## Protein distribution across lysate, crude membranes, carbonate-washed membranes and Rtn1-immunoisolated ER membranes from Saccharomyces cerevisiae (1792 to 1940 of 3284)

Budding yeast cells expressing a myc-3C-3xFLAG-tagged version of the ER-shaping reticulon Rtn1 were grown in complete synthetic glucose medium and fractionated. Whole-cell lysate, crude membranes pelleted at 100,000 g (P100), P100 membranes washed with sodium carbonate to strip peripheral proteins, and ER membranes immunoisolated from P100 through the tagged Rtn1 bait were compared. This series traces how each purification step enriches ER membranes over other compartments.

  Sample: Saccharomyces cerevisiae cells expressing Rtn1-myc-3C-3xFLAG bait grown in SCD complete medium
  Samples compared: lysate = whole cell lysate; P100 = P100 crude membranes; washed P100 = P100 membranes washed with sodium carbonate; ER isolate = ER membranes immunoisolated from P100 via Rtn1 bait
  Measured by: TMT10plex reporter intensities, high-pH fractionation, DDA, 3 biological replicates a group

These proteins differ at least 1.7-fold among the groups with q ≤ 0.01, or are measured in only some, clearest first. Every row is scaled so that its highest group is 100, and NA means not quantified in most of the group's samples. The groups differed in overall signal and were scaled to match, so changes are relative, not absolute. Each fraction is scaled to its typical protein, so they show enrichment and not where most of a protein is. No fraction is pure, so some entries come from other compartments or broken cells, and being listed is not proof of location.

  GSH1 (Glutamate--cysteine ligase)  lysate = 100, P100 = 29, washed P100 = 43, ER isolate = 37
  GCV2 (Glycine dehydrogenase (decarboxylating), mitochondrial)  lysate = 100, P100 = 63, washed P100 = 33, ER isolate = 29
  VHS2 (Protein VHS2)  lysate = 67, P100 = 100, washed P100 = 28, ER isolate = 64
  NAT2 (Putative N-terminal acetyltransferase 2)  lysate = 32, P100 = 38, washed P100 = 81, ER isolate = 100
  GPA1 (Guanine nucleotide-binding protein alpha-1 subunit)  lysate = 28, P100 = 50, washed P100 = 94, ER isolate = 100
  MDL2 (ATP-dependent permease MDL2, mitochondrial)  lysate = 31, P100 = 44, washed P100 = 100, ER isolate = 81
  TIF6 (Eukaryotic translation initiation factor 6)  lysate = 55, P100 = 92, washed P100 = 30, ER isolate = 100
  HRT3 (F-box protein HRT3)  lysate = 50, P100 = 100, washed P100 = 66, ER isolate = 24
  GGC1 (Mitochondrial GTP/GDP carrier protein 1)  lysate = 26, P100 = 36, washed P100 = 89, ER isolate = 100
  OPY1 (Pleckstrin homology domain protein OPY1)  lysate = 60, P100 = 100, washed P100 = 21, ER isolate = 19
  YGR054W (Eukaryotic translation initiation factor 2A)  lysate = 54, P100 = 100, washed P100 = 14, ER isolate = 32
  AST1 (Protein AST1)  lysate = 39, P100 = 100, washed P100 = 26, ER isolate = 16
  YGL242C (Ankyrin repeat-containing protein YGL242C)  lysate = 100, P100 = 27, washed P100 = 14, ER isolate = 24
  IKI3 (Elongator complex protein 1)  lysate = 100, P100 = 66, washed P100 = 37, ER isolate = 32
  SNA4 (Protein SNA4)  lysate = 24, P100 = 46, washed P100 = 100, ER isolate = 77
  REI1 (Cytoplasmic 60S subunit biogenesis factor REI1)  lysate = 56, P100 = 100, washed P100 = 64, ER isolate = 24
  RPB11 (DNA-directed RNA polymerase II subunit RPB11)  lysate = 100, P100 = 40, washed P100 = 45, ER isolate = 27
  GLC7 (Serine/threonine-protein phosphatase PP1-2)  lysate = 100, P100 = 88, washed P100 = 83, ER isolate = 33
  PAF1 (RNA polymerase II-associated protein 1)  lysate = 100, P100 = 59, washed P100 = 29, ER isolate = 28
  TEF1 (Elongation factor 1-alpha)  lysate = 80, P100 = 100, washed P100 = 30, ER isolate = 19
  SGD1 (Suppressor of glycerol defect protein 1)  lysate = 34, P100 = 58, washed P100 = 48, ER isolate = 100
  ARC35 (Actin-related protein 2/3 complex subunit 2)  lysate = 100, P100 = 92, washed P100 = 44, ER isolate = 24
  URB2 (Nucleolar pre-ribosomal-associated protein 2)  lysate = 31, P100 = 53, washed P100 = 93, ER isolate = 100
  MAE1 (NAD-dependent malic enzyme, mitochondrial)  lysate = 100, P100 = 53, washed P100 = 19, ER isolate = 17
  NOG1 (Nucleolar GTP-binding protein 1)  lysate = 30, P100 = 64, washed P100 = 92, ER isolate = 100
  TGL4 (Triacylglycerol lipase 4)  lysate = 30, P100 = 35, washed P100 = 65, ER isolate = 100
  FAP7 (Adenylate kinase isoenzyme 6 homolog FAP7)  lysate = 100, P100 = 30, washed P100 = 44, ER isolate = 23
  NKP1 (Inner kinetochore subunit NKP1)  lysate = 100, P100 = 40, washed P100 = 42, ER isolate = 12
  ELP3 (Elongator complex protein 3)  lysate = 100, P100 = 68, washed P100 = 85, ER isolate = 27
  NSR1 (Nuclear localization sequence-binding protein)  lysate = 66, P100 = 30, washed P100 = 32, ER isolate = 100
  DHH1 (ATP-dependent RNA helicase DHH1)  lysate = 89, P100 = 100, washed P100 = 81, ER isolate = 32
  COA1 (Cytochrome c oxidase assembly factor 1)  lysate = 29, P100 = 46, washed P100 = 98, ER isolate = 100
  ATP2 (ATP synthase subunit beta, mitochondrial)  lysate = 100, P100 = 85, washed P100 = 20, ER isolate = 82
  RPL8A (Large ribosomal subunit protein eL8A)  lysate = 51, P100 = 100, washed P100 = 30, ER isolate = 17
  MVP1 (Sorting nexin MVP1)  lysate = 76, P100 = 100, washed P100 = 43, ER isolate = 28
  RRB1 (Ribosome assembly protein RRB1)  lysate = 67, P100 = 100, washed P100 = 60, ER isolate = 25
  EDC3 (Enhancer of mRNA-decapping protein 3)  lysate = 73, P100 = 74, washed P100 = 100, ER isolate = 34
  CCT5 (T-complex protein 1 subunit epsilon)  lysate = 100, P100 = 46, washed P100 = 57, ER isolate = 30
  YPT52 (GTP-binding protein YPT52)  lysate = 32, P100 = 33, washed P100 = 67, ER isolate = 100
  RPC19 (DNA-directed RNA polymerases I and III subunit RPAC2)  lysate = 100, P100 = 73, washed P100 = 27, ER isolate = 40
  HXT7 (High-affinity hexose transporter HXT7)  lysate = 21, P100 = 40, washed P100 = 100, ER isolate = 71
  SPO14 (Phospholipase D1)  lysate = 32, P100 = 56, washed P100 = 52, ER isolate = 100
  MGR1 (Mitochondrial inner membrane i-AAA protease supercomplex subunit MGR1)  lysate = 31, P100 = 41, washed P100 = 100, ER isolate = 78
  FDC1 (Ferulic acid decarboxylase 1)  lysate = 100, P100 = 36, washed P100 = 45, ER isolate = 15
  PDR12 (ATP-dependent permease PDR12)  lysate = 21, P100 = 34, washed P100 = 83, ER isolate = 100
  RSM24 (Small ribosomal subunit protein mS35)  lysate = 67, P100 = 100, washed P100 = 10, ER isolate = 21
  VPS24 (Vacuolar protein-sorting-associated protein 24)  lysate = 91, P100 = 100, washed P100 = 23, ER isolate = 39
  TIM23 (Mitochondrial import inner membrane translocase subunit TIM23)  lysate = 27, P100 = 35, washed P100 = 100, ER isolate = 67
  SSF1 (Ribosome biogenesis protein SSF1)  lysate = 30, P100 = 46, washed P100 = 24, ER isolate = 100
  YMC1 (Mitochondrial glycine transporter YMC1)  lysate = 30, P100 = 40, washed P100 = 93, ER isolate = 100
  RPC82 (DNA-directed RNA polymerase III subunit RPC3)  lysate = 100, P100 = 67, washed P100 = 31, ER isolate = 29
  SET5 (Histone-lysine N-methyltransferase SET5)  lysate = 85, P100 = 100, washed P100 = 38, ER isolate = 27
  MDM38 (Mitochondrial distribution and morphology protein 38)  lysate = 33, P100 = 50, washed P100 = 100, ER isolate = 94
  RKM4 (Ribosomal lysine N-methyltransferase 4)  lysate = 100, P100 = 98, washed P100 = 27, ER isolate = 39
  NMA1 (Nicotinamide/nicotinic acid mononucleotide adenylyltransferase 1)  lysate = 51, P100 = 52, washed P100 = 26, ER isolate = 100
  NEW1 ([NU+] prion formation protein 1)  lysate = 45, P100 = 90, washed P100 = 100, ER isolate = 28
  SCO1 (Protein SCO1, mitochondrial)  lysate = 25, P100 = 45, washed P100 = 100, ER isolate = 97
  FAF1 (Protein FAF1)  lysate = 34, P100 = 67, washed P100 = 29, ER isolate = 100
  ATG18 (Autophagy-related protein 18)  lysate = 100, P100 = 72, washed P100 = 30, ER isolate = 27
  MRPL40 (Large ribosomal subunit protein uL24m)  lysate = 48, P100 = 92, washed P100 = 100, ER isolate = 21
  ARK1 (Actin-regulating kinase 1)  lysate = 30, P100 = 47, washed P100 = 46, ER isolate = 100
  CDC37 (Hsp90 co-chaperone Cdc37)  lysate = 100, P100 = 31, washed P100 = 27, ER isolate = 47
  DUS1 (tRNA-dihydrouridine(16/17) synthase [NAD(P)(+)])  lysate = 100, P100 = 27, washed P100 = 15, ER isolate = 12
  ADF1 (Antisense of depressing factor protein 1)  lysate = 60, P100 = 100, washed P100 = 21, ER isolate = 41
  MRD1 (Multiple RNA-binding domain-containing protein 1)  lysate = 100, P100 = 94, washed P100 = 35, ER isolate = 30
  ADE3 (C-1-tetrahydrofolate synthase, cytoplasmic)  lysate = 49, P100 = 100, washed P100 = 15, ER isolate = 25
  HRK1 (Serine/threonine-protein kinase HRK1)  lysate = 42, P100 = 72, washed P100 = 31, ER isolate = 100
  RAT1 (5'-3' exoribonuclease 2)  lysate = 96, P100 = 100, washed P100 = 47, ER isolate = 27
  SNX3 (Sorting nexin-3)  lysate = 54, P100 = 100, washed P100 = 38, ER isolate = 15
  COX5B (Cytochrome c oxidase subunit 5B, mitochondrial)  lysate = 31, P100 = 43, washed P100 = 100, ER isolate = 83
  MSS116 (ATP-dependent RNA helicase MSS116, mitochondrial)  lysate = 69, P100 = 98, washed P100 = 100, ER isolate = 27
  DEG1 (tRNA pseudouridine(38/39) synthase)  lysate = 74, P100 = 28, washed P100 = 40, ER isolate = 100
  SEC5 (Exocyst complex component SEC5)  lysate = 31, P100 = 64, washed P100 = 83, ER isolate = 100
  MEH1 (Protein MEH1)  lysate = 20, P100 = 39, washed P100 = 100, ER isolate = 48
  VBA1 (Vacuolar basic amino acid transporter 1)  lysate = 28, P100 = 46, washed P100 = 100, ER isolate = 69
  YFR006W (Uncharacterized peptidase YFR006W)  lysate = 51, P100 = 28, washed P100 = 45, ER isolate = 100
  RBG2 (Ribosome-interacting GTPase 2)  lysate = 86, P100 = 100, washed P100 = 45, ER isolate = 26
  HIS2 (Histidinol-phosphatase)  lysate = 100, P100 = 24, washed P100 = 24, ER isolate = 26
  RPP2B (Large ribosomal subunit protein P2B)  lysate = 96, P100 = 100, washed P100 = 25, ER isolate = 11
  RRP40 (Exosome complex component RRP40)  lysate = 100, P100 = 94, washed P100 = 41, ER isolate = 28
  AFG3 (Mitochondrial inner membrane m-AAA protease component YTA10)  lysate = 31, P100 = 45, washed P100 = 100, ER isolate = 65
  ADI1 (Acireductone dioxygenase)  lysate = 100, P100 = 31, washed P100 = 31, ER isolate = 29
  PAN1 (Actin cytoskeleton-regulatory complex protein PAN1)  lysate = 58, P100 = 83, washed P100 = 20, ER isolate = 100
  LEO1 (RNA polymerase-associated protein LEO1)  lysate = 100, P100 = 53, washed P100 = 25, ER isolate = 29
  UTR2 (Congo red hypersensitive protein 2)  lysate = 28, P100 = 44, washed P100 = 100, ER isolate = 99
  YBR071W (Uncharacterized protein YBR071W)  lysate = 79, P100 = 100, washed P100 = 31, ER isolate = 25
  TRM2 (tRNA (uracil(54)-C(5))-methyltransferase)  lysate = 100, P100 = 28, washed P100 = 27, ER isolate = 43
  CET1 (mRNA-capping enzyme subunit beta)  lysate = 100, P100 = 44, washed P100 = 42, ER isolate = 27
  SGN1 (RNA-binding protein SGN1)  lysate = 100, P100 = 75, washed P100 = 23, ER isolate = 45
  REX4 (RNA exonuclease 4)  lysate = 48, P100 = 100, washed P100 = 24, ER isolate = 96
  UGO1 (Mitochondrial fusion and transport protein UGO1)  lysate = 31, P100 = 46, washed P100 = 100, ER isolate = 84
  RPO26 (DNA-directed RNA polymerases I, II, and III subunit RPABC2)  lysate = 100, P100 = 61, washed P100 = 11, ER isolate = 20
  RRP4 (Exosome complex component RRP4)  lysate = 100, P100 = 96, washed P100 = 44, ER isolate = 29
  TRS85 (Trafficking protein particle complex III-specific subunit 85)  lysate = 31, P100 = 64, washed P100 = 46, ER isolate = 100
  SLA2 (Protein SLA2)  lysate = 32, P100 = 50, washed P100 = 32, ER isolate = 100
  HSP78 (Heat shock protein 78, mitochondrial)  lysate = 100, P100 = 46, washed P100 = 41, ER isolate = 35
  VPS41 (Vacuolar protein sorting-associated protein 41)  lysate = 32, P100 = 55, washed P100 = 49, ER isolate = 100
  PMU1 (Probable phosphoglycerate mutase PMU1)  lysate = 100, P100 = 30, washed P100 = 44, ER isolate = 31
  MGM101 (Mitochondrial genome maintenance protein MGM101)  lysate = 50, P100 = 100, washed P100 = 28, ER isolate = 11
  YTA12 (Mitochondrial inner membrane m-AAA protease component YTA12)  lysate = 30, P100 = 42, washed P100 = 100, ER isolate = 66
  SEC27 (Coatomer subunit beta')  lysate = 100, P100 = 39, washed P100 = 29, ER isolate = 74
  HHT1 (Histone H3)  lysate = 38, P100 = 56, washed P100 = 100, ER isolate = 25
  ERV1 (Mitochondrial FAD-linked sulfhydryl oxidase ERV1)  lysate = 84, P100 = 100, washed P100 = 15, ER isolate = 12
  NOT5 (General negative regulator of transcription subunit 5)  lysate = 46, P100 = 100, washed P100 = 21, ER isolate = 28
  POR1 (Non-selective voltage-gated ion channel 1)  lysate = 29, P100 = 41, washed P100 = 100, ER isolate = 81
  VAM3 (Syntaxin VAM3)  lysate = 28, P100 = 53, washed P100 = 100, ER isolate = 59
  YML079W (Uncharacterized protein YML079W)  lysate = 100, P100 = 9, washed P100 = 9, ER isolate = NA
  PTI1 (Protein PTI1)  lysate = 74, P100 = 100, washed P100 = 43, ER isolate = 19
  RSM18 (Small ribosomal subunit protein bS18m)  lysate = 57, P100 = 88, washed P100 = 100, ER isolate = 20
  MRPL13 (Large ribosomal subunit protein mL50)  lysate = 58, P100 = 100, washed P100 = 23, ER isolate = 33
  DUR1,2 (Urea amidolyase)  lysate = 100, P100 = 34, washed P100 = 44, ER isolate = 39
  HOL1 (Protein HOL1)  lysate = 32, P100 = 55, washed P100 = 89, ER isolate = 100
  ENT2 (Epsin-2)  lysate = 100, P100 = 96, washed P100 = 23, ER isolate = 92
  MRS4 (Mitochondrial RNA-splicing protein MRS4)  lysate = 30, P100 = 40, washed P100 = 92, ER isolate = 100
  FCP1 (RNA polymerase II subunit A C-terminal domain phosphatase)  lysate = 100, P100 = 27, washed P100 = 36, ER isolate = 38
  HEM12 (Uroporphyrinogen decarboxylase)  lysate = 100, P100 = 27, washed P100 = 25, ER isolate = 30
  ELF1 (Transcription elongation factor 1)  lysate = 59, P100 = 56, washed P100 = 21, ER isolate = 100
  HXT5 (Probable glucose transporter HXT5)  lysate = 17, P100 = 41, washed P100 = 100, ER isolate = 74
  AIM36 (Altered inheritance of mitochondria protein 36, mitochondrial)  lysate = 29, P100 = 41, washed P100 = 65, ER isolate = 100
  NPR3 (Nitrogen permease regulator 3)  lysate = 32, P100 = 55, washed P100 = 62, ER isolate = 100
  MED11 (Mediator of RNA polymerase II transcription subunit 11)  lysate = 100, P100 = 59, washed P100 = 20, ER isolate = 14
  SAD1 (Pre-mRNA-splicing factor SAD1)  lysate = 83, P100 = 100, washed P100 = 34, ER isolate = 13
  MRPL1 (Large ribosomal subunit protein uL1m)  lysate = 67, P100 = 100, washed P100 = 27, ER isolate = 34
  PDR16 (Phosphatidylinositol transfer protein PDR16)  lysate = 59, P100 = 100, washed P100 = 27, ER isolate = 27
  RNH1 (Ribonuclease H)  lysate = 71, P100 = 93, washed P100 = 100, ER isolate = 24
  SNZ1 (Pyridoxal 5'-phosphate synthase subunit SNZ1)  lysate = 100, P100 = 21, washed P100 = 19, ER isolate = 18
  YMR124W (Uncharacterized protein YMR124W)  lysate = 44, P100 = 68, washed P100 = 29, ER isolate = 100
  IML1 (Vacuolar membrane-associated protein IML1)  lysate = 33, P100 = 55, washed P100 = 76, ER isolate = 100
  RPL28 (Large ribosomal subunit protein uL15)  lysate = 29, P100 = 52, washed P100 = 100, ER isolate = 23
  DPB4 (DNA polymerase epsilon subunit D)  lysate = 100, P100 = 53, washed P100 = 27, ER isolate = 14
  FOX2 (Peroxisomal hydratase-dehydrogenase-epimerase)  lysate = 28, P100 = 53, washed P100 = 76, ER isolate = 100
  FMP30 (N-acyl-phosphatidylethanolamine-hydrolyzing phospholipase D, mitochondrial)  lysate = 28, P100 = 38, washed P100 = 100, ER isolate = 76
  ACL4 (Assembly chaperone of RPL4)  lysate = 100, P100 = 95, washed P100 = 36, ER isolate = 27
  SER3 (D-3-phosphoglycerate dehydrogenase 1)  lysate = 100, P100 = 28, washed P100 = 26, ER isolate = 13
  APL3 (AP-2 complex subunit alpha)  lysate = 33, P100 = 61, washed P100 = 65, ER isolate = 100
  ISN1 (IMP-specific 5'-nucleotidase 1)  lysate = 100, P100 = 15, washed P100 = 17, ER isolate = 33
  TRL1 (tRNA ligase)  lysate = 100, P100 = 31, washed P100 = 25, ER isolate = 21
  REE1 (Regulation of enolase protein 1)  lysate = 100, P100 = 25, washed P100 = 29, ER isolate = 61
  AIM45 (Probable electron transfer flavoprotein subunit alpha, mitochondrial)  lysate = 100, P100 = 83, washed P100 = 36, ER isolate = 33
  ABP140 (tRNA(Thr) (cytosine(32)-N(3))-methyltransferase)  lysate = 91, P100 = 28, washed P100 = 30, ER isolate = 100
  HEL2 (E3 ubiquitin-protein ligase HEL2)  lysate = 41, P100 = 100, washed P100 = 67, ER isolate = 24
  ABD1 (mRNA cap guanine-N(7) methyltransferase)  lysate = 100, P100 = 86, washed P100 = 42, ER isolate = 20
  UBC1 (Ubiquitin-conjugating enzyme E2 1)  lysate = 100, P100 = 37, washed P100 = 43, ER isolate = 22
  XPT1 (Xanthine phosphoribosyltransferase 1)  lysate = 100, P100 = 25, washed P100 = 24, ER isolate = 22
  YLR361C-A (Uncharacterized protein YLR361C-A)  lysate = 67, P100 = 100, washed P100 = 27, ER isolate = 68
  ORT1 (Mitochondrial ornithine transporter 1)  lysate = 31, P100 = 40, washed P100 = 80, ER isolate = 100
  ODC2 (Mitochondrial 2-oxodicarboxylate carrier 2)  lysate = 29, P100 = 40, washed P100 = 91, ER isolate = 100
  BCK1 (Serine/threonine-protein kinase BCK1/SLK1/SSP31)  lysate = 31, P100 = 56, washed P100 = 58, ER isolate = 100
  ATE1 (Arginyl-tRNA--protein transferase 1)  lysate = 100, P100 = 15, washed P100 = 15, ER isolate = 19